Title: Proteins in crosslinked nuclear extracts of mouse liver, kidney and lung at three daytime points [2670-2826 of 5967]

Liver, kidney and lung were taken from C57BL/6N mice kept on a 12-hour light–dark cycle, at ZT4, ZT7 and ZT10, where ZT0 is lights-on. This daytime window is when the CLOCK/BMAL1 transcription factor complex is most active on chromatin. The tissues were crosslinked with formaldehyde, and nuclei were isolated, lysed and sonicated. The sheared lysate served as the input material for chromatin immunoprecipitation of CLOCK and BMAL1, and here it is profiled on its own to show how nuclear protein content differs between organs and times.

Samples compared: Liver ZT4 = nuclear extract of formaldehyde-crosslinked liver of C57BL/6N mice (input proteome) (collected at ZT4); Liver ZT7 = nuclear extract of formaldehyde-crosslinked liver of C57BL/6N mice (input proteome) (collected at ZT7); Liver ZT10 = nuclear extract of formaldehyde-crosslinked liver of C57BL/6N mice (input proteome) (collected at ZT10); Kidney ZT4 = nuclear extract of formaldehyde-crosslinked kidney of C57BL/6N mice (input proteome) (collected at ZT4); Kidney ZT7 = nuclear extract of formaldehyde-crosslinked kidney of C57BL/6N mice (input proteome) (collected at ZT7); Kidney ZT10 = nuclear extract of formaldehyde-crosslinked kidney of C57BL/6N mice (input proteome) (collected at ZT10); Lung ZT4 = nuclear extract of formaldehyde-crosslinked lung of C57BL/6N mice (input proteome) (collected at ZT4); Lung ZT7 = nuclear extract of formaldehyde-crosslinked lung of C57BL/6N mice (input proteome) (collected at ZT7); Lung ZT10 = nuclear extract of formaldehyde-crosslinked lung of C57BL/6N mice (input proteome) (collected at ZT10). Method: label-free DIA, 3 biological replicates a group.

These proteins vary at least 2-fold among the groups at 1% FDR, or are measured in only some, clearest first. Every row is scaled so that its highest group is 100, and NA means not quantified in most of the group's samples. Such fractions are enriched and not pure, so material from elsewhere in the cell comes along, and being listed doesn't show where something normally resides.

symbol	description	Liver ZT4	Liver ZT7	Liver ZT10	Kidney ZT4	Kidney ZT7	Kidney ZT10	Lung ZT4	Lung ZT7	Lung ZT10
H2-Q7/H2-Q9	H-2 class I histocompatibility antigen, Q7 alpha chain	48	27	43	24	20	NA	100	78	67
Znf24	Zinc finger protein 24	44	62	38	100	79	56	16	24	26
Nrm	Nurim	20	33	NA	49	50	80	91	100	95
Cox20	Cytochrome c oxidase assembly protein COX20, mitochondrial	82	28	69	86	82	100	25	27	NA
Bag5	BAG family molecular chaperone regulator 5	33	46	48	32	43	43	87	100	93
Lrrc75a	Leucine-rich repeat-containing protein 75A	NA	NA	NA	29	21	NA	91	81	100
Stk11ip	Serine/threonine-protein kinase 11-interacting protein	100	72	46	40	23	36	66	61	85
Eif2ak2	Interferon-induced, double-stranded RNA-activated protein kinase	100	95	98	37	40	47	63	63	59
Snx33	Sorting nexin-33	39	43	56	22	23	31	90	89	100
Samm50	Sorting and assembly machinery component 50 homolog	49	25	47	46	51	100	29	26	27
Pitrm1	Presequence protease, mitochondrial	53	25	63	64	59	100	30	46	30
Slc23a1	Solute carrier family 23 member 1	NA	NA	NA	13	13	100	NA	NA	NA
Aasdhppt	L-aminoadipate-semialdehyde dehydrogenase-phosphopantetheinyl transferase	66	67	100	56	47	58	33	36	26
Mcu	Calcium uniporter protein, mitochondrial	33	18	39	30	30	88	88	100	93
Ugt3a1	UDP-glucuronosyltransferase 3A1	17	19	26	27	41	100	39	NA	NA
Foxa2	Hepatocyte nuclear factor 3-beta	87	100	55	NA	NA	NA	19	26	24
Rnf213	E3 ubiquitin-protein ligase RNF213	66	100	91	25	29	40	49	46	67
C1qbp	Complement component 1 Q subcomponent-binding protein, mitochondrial	39	29	26	100	70	26	19	20	15
Isca2	Iron-sulfur cluster assembly 2 homolog, mitochondrial	53	20	46	100	79	47	41	24	30
Nars2	Asparaginyl-tRNA synthetase	33	66	82	44	42	100	14	15	17
Tmed5	Transmembrane emp24 domain-containing protein 5	85	100	63	41	22	30	65	76	66
Dnaja1	DnaJ homolog subfamily A member 1	94	100	99	73	71	43	39	33	36
Rock1	Rho-associated protein kinase 1	40	33	40	23	31	33	68	65	100
Mlxipl	Carbohydrate-responsive element-binding protein	91	73	100	26	42	24	NA	NA	NA
Lmf2	Lipase maturation factor 2	44	89	56	23	17	64	64	81	100
Anks3	Ankyrin repeat and SAM domain-containing protein 3	29	26	67	84	100	74	13	10	69
Plcb1	1-phosphatidylinositol 4,5-bisphosphate phosphodiesterase beta-1	23	24	27	38	49	68	98	100	79
Carhsp1	Calcium-regulated heat stable protein 1	68	41	72	49	30	17	88	100	57
Rab21	Ras-related protein Rab-21	36	41	35	63	44	83	85	100	81
Gapdh	Glyceraldehyde-3-phosphate dehydrogenase	64	69	100	59	71	80	33	34	28
Aldh18a1	Delta-1-pyrroline-5-carboxylate synthase	15	NA	19	19	17	42	100	99	96
Flt1	Vascular endothelial growth factor receptor 1	NA	NA	NA	33	19	NA	68	66	100
Rps25	Small ribosomal subunit protein eS25	100	98	72	53	42	29	25	27	26
Ahsp	Alpha-hemoglobin-stabilizing protein	NA	NA	NA	11	10	NA	26	100	18
H1-5	Histone H1.5	90	39	22	48	74	24	75	78	100
Als2	Alsin	54	64	100	15	21	36	13	12	17
Arfgap3	ADP-ribosylation factor GTPase-activating protein 3	31	44	42	72	87	56	83	93	100
Rps6	Small ribosomal subunit protein eS6	59	100	92	19	27	29	18	17	21
Dync1i2	Cytoplasmic dynein 1 intermediate chain 2	39	40	33	61	71	56	98	88	100
St6galnac2	Alpha-N-acetylgalactosaminide alpha-2,6-sialyltransferase 2	NA	NA	NA	88	65	100	23	33	NA
Rtkn	Rhotekin	NA	17	30	89	62	100	78	69	61
Tmem102	Transmembrane protein 102	30	41	44	80	96	100	27	37	30
Vwa5a	von Willebrand factor A domain-containing protein 5A	21	22	52	15	23	43	99	100	84
Acly	ATP-citrate synthase	40	40	100	13	12	28	22	22	21
Krt20	Keratin, type I cytoskeletal 20	32	26	38	82	100	77	NA	NA	NA
Tpt1	Translationally-controlled tumor protein	24	19	23	73	82	22	100	95	32
Unk	RING finger protein unkempt homolog	37	30	32	30	35	24	80	86	100
Ubash3a	Ubiquitin-associated and SH3 domain-containing protein A	33	NA	100	16	27	12	9	8	9
Hsd3b1	3 beta-hydroxysteroid dehydrogenase/Delta 5-->4-isomerase type 1	38	100	58	12	9	26	NA	NA	NA
Ndrg3	Protein NDRG3	24	26	33	91	100	68	46	39	39
Rnasel	2-5A-dependent ribonuclease	NA	NA	21	25	21	NA	100	89	93
Gar1	H/ACA ribonucleoprotein complex subunit 1	88	100	38	61	59	22	23	25	26
H2az1/H2az2	Histone H2A.Z	64	55	40	100	55	29	53	19	42
Arhgef12	Rho guanine nucleotide exchange factor 12	43	48	44	31	37	46	78	73	100
Txnrd3	Thioredoxin reductase 3	26	14	34	45	53	100	34	34	27
Tmem63b	Mechanosensitive cation channel TMEM63B	25	30	59	20	15	36	100	74	86
Hk2	Hexokinase-2	21	32	30	23	21	27	100	69	63
Spr	Sepiapterin reductase	56	46	96	92	100	56	51	61	30
Mrto4	mRNA turnover protein 4 homolog	80	100	63	47	45	44	31	24	35
Als2cl	ALS2 C-terminal-like protein	74	100	64	21	26	55	75	89	70
Tnks1bp1	182 kDa tankyrase-1-binding protein	58	57	36	36	38	24	84	82	100
Myg1	MYG1 exonuclease	55	47	60	100	82	92	37	59	23
Wwtr1	WW domain-containing transcription regulator protein 1	42	20	NA	77	58	55	100	93	76
H1-4	Histone H1.4	62	48	31	65	51	23	31	38	100
Ppp3cb	Serine/threonine-protein phosphatase 2B catalytic subunit beta isoform	22	26	35	27	26	52	100	78	63
Efnb2	Ephrin-B2	NA	NA	NA	13	NA	NA	91	93	100
Itih5	Inter-alpha-trypsin inhibitor heavy chain H5	NA	18	NA	93	100	51	25	14	19
Cox5a	Cytochrome c oxidase subunit 5A, mitochondrial	79	29	50	100	86	74	21	29	17
Gpr107	Protein GPR107	21	24	34	60	54	76	91	100	68
Kpna1	Importin subunit alpha-5	100	91	77	56	54	44	43	35	30
Mtrfr	Mitochondrial translation release factor in rescue	71	69	56	100	55	48	20	20	24
Lyar	Cell growth-regulating nucleolar protein	98	100	56	63	59	23	27	25	30
Mtus1	Microtubule-associated tumor suppressor 1 homolog	100	93	90	39	40	27	25	54	39
Ptpn14	Tyrosine-protein phosphatase non-receptor type 14	20	18	18	NA	NA	50	71	58	100
Tex2	Testis-expressed protein 2	69	63	100	26	24	44	32	30	28
Znf598	E3 ubiquitin-protein ligase ZNF598	77	100	81	39	33	41	37	24	31
Zbtb16	Zinc finger and BTB domain containing 16	NA	40	NA	NA	15	NA	63	67	100
Stoml2	Stomatin-like protein 2, mitochondrial	100	26	81	72	37	48	57	74	50
Dars2	Aspartate--tRNA ligase, mitochondrial	30	32	39	44	46	100	18	18	26
Myef2	Myelin expression factor 2	50	57	34	62	92	47	73	72	100
Mrc2	C-type mannose receptor 2	NA	NA	NA	30	23	18	64	100	61
Rrp36	Ribosomal RNA processing protein 36 homolog	61	100	21	42	60	NA	25	15	27
Pmm2	Phosphomannomutase 2	80	65	100	39	50	39	41	41	28
Prdx2	Peroxiredoxin-2	41	21	44	45	43	36	62	100	42
Strn4	Striatin-4	39	36	36	45	54	48	94	90	100
Ddx39a	ATP-dependent RNA helicase DDX39A	72	100	71	24	34	59	20	19	25
Tbc1d1	TBC1 domain family member 1	32	9	6	67	80	100	26	26	31
Dnajc10	DnaJ homolog subfamily C member 10	27	23	27	36	25	70	89	100	68
Uros	Uroporphyrinogen-III synthase	22	31	33	100	98	46	57	55	39
Nup50	Nuclear pore complex protein Nup50	84	100	36	83	78	38	24	22	30
Mrpl45	Large ribosomal subunit protein mL45	64	51	78	81	60	100	26	25	27
Ywhag	14-3-3 protein gamma	31	34	49	39	40	43	83	100	69
Anxa13	Annexin A13	NA	NA	21	90	100	63	NA	NA	NA
Exog	Nuclease EXOG, mitochondrial	43	NA	41	32	36	25	88	100	86
Map1b	Microtubule-associated protein 1B	NA	71	NA	22	26	16	89	100	97
Ldlr	Low-density lipoprotein receptor	100	92	72	23	18	NA	45	58	37
Rigi	Antiviral innate immune response receptor RIG-I	64	71	100	25	27	56	85	86	71
Igkc	Immunoglobulin kappa constant	24	18	26	100	24	19	46	39	32
Sdc2	Syndecan-2	22	23	15	96	100	28	39	44	28
Sh3bp1	SH3 domain-binding protein 1	32	34	19	44	42	41	71	100	72
Slc29a1	Equilibrative nucleoside transporter 1	32	81	59	18	16	22	71	100	76
Ogdh	2-oxoglutarate dehydrogenase complex component E1	26	16	32	58	65	100	39	41	36
Coa3	Cytochrome c oxidase assembly factor 3 homolog, mitochondrial	74	NA	70	100	84	79	19	NA	NA
Mbl1	Mannose-binding protein A	100	90	96	57	30	40	39	41	22
Nudcd1	NudC domain-containing protein 1	34	56	100	21	39	58	77	82	57
Rhbdf2	Inactive rhomboid protein 2	NA	37	NA	23	17	23	99	100	89
Cdk6	Cyclin-dependent kinase 6	24	28	34	32	38	35	88	100	51
Cox19	Cytochrome c oxidase assembly protein COX19	40	38	64	100	70	45	NA	16	NA
Ntn4	Netrin-4	NA	NA	NA	100	88	26	60	48	82
Bclaf1	Bcl-2-associated transcription factor 1	87	93	42	96	100	50	34	28	42
Kyat1	Kynurenine--oxoglutarate transaminase 1	64	47	100	53	43	19	NA	NA	NA
Apoa1	Apolipoprotein A-I	23	21	21	99	66	22	94	100	50
Map6	Microtubule-associated protein 6	NA	NA	NA	18	NA	NA	100	97	98
Rpl37	Large ribosomal subunit protein eL37	61	94	100	25	29	34	25	19	30
Rab5c	Ras-related protein Rab-5C	39	32	43	71	51	94	82	100	73
Ago1	Protein argonaute-1	33	33	61	15	23	45	68	59	100
Nop10	H/ACA ribonucleoprotein complex subunit 3	55	100	47	73	62	32	27	25	26
Eef1e1	Eukaryotic translation elongation factor 1 epsilon-1	68	100	66	88	68	67	32	37	23
Klc4	Kinesin light chain 4	40	57	45	82	100	68	33	34	37
Lamtor4	Ragulator complex protein LAMTOR4	22	14	34	100	51	48	42	67	26
Mgst3	Glutathione S-transferase 3, mitochondrial	NA	16	26	30	62	100	56	61	48
Rpl14	Large ribosomal subunit protein eL14	38	100	64	16	22	37	12	12	20
Hsbp1	Heat shock factor-binding protein 1	21	22	19	100	81	37	82	98	80
Nppa	Natriuretic peptides A	NA	NA	NA	NA	NA	NA	100	5	64
Lgals2	Galectin-2	NA	27	100	12	27	NA	NA	NA	NA
Rpl23	Large ribosomal subunit protein uL14	52	100	92	24	24	32	18	17	25
Ddx3y	ATP-dependent RNA helicase DDX3Y	NA	100	NA	28	82	NA	30	13	NA
Maip1	m-AAA protease-interacting protein 1, mitochondrial	85	33	100	64	47	53	32	31	25
Dpyd	Dihydropyrimidine dehydrogenase [NADP(+)]	35	21	100	9	11	10	NA	NA	24
Gldc	Glycine dehydrogenase (decarboxylating), mitochondrial	53	64	82	29	18	100	NA	NA	NA
Sco1	Protein SCO1 homolog, mitochondrial	100	34	67	53	45	45	25	27	25
Art4	Ecto-ADP-ribosyltransferase 4	NA	NA	NA	7	22	NA	66	100	51
Sgk2	Serine/threonine-protein kinase Sgk2	25	34	39	61	72	100	NA	NA	NA
Rnpc3	RNA-binding region-containing protein 3	100	85	55	73	83	45	43	21	36
Trex1	Three-prime repair exonuclease 1	100	63	62	19	18	NA	37	21	28
Cstb	Cystatin-B	24	26	33	70	63	38	76	100	39
Tomm20	Mitochondrial import receptor subunit TOM20 homolog	62	38	49	57	66	100	29	29	25
Snw1	SNW domain-containing protein 1	100	94	53	77	95	38	46	30	53
Sh3pxd2b	SH3 and PX domain-containing protein 2B	NA	NA	NA	29	27	30	100	96	97
Tanc2	Protein TANC2	NA	NA	NA	67	100	61	37	25	31
Timm10b	Mitochondrial import inner membrane translocase subunit Tim10 B	45	20	34	100	50	56	21	24	14
Ppfibp1	Liprin-beta-1	52	60	36	39	55	31	82	71	100
Hmbox1	Homeobox-containing protein 1	37	40	25	78	60	40	78	65	100
Dcxr	L-xylulose reductase	48	38	100	61	44	96	30	62	27
Slc25a23	Mitochondrial adenyl nucleotide antiporter SLC25A23	75	88	100	34	18	53	9	20	NA
Snx4	Sorting nexin-4	34	31	37	92	82	100	60	68	50
Nt5c2	Cytosolic purine 5'-nucleotidase	18	20	30	39	61	100	26	24	25
Nans	N-acetylneuraminate-9-phosphate synthase	64	71	74	34	25	34	70	100	64
Riox1	Ribosomal oxygenase 1	99	100	46	58	59	31	33	27	39
Cs	Citrate synthase, mitochondrial	42	29	59	53	51	100	42	46	34
Ncf2	Neutrophil cytosol factor 2	NA	32	34	NA	18	NA	96	100	64
Acsl4	Long-chain-fatty-acid--CoA ligase 4	40	40	65	14	15	28	86	90	100
Filip1	Filamin-A-interacting protein 1	NA	NA	NA	100	NA	NA	19	13	15
Lurap1l	Leucine rich adaptor protein 1-like	69	49	63	37	32	27	79	80	100
Coro2b	Coronin-2B	NA	24	17	24	20	41	79	87	100
Cadm4	Cell adhesion molecule 4	NA	NA	NA	95	100	66	30	19	NA
Lss	Lanosterol synthase	60	40	100	12	13	17	21	13	24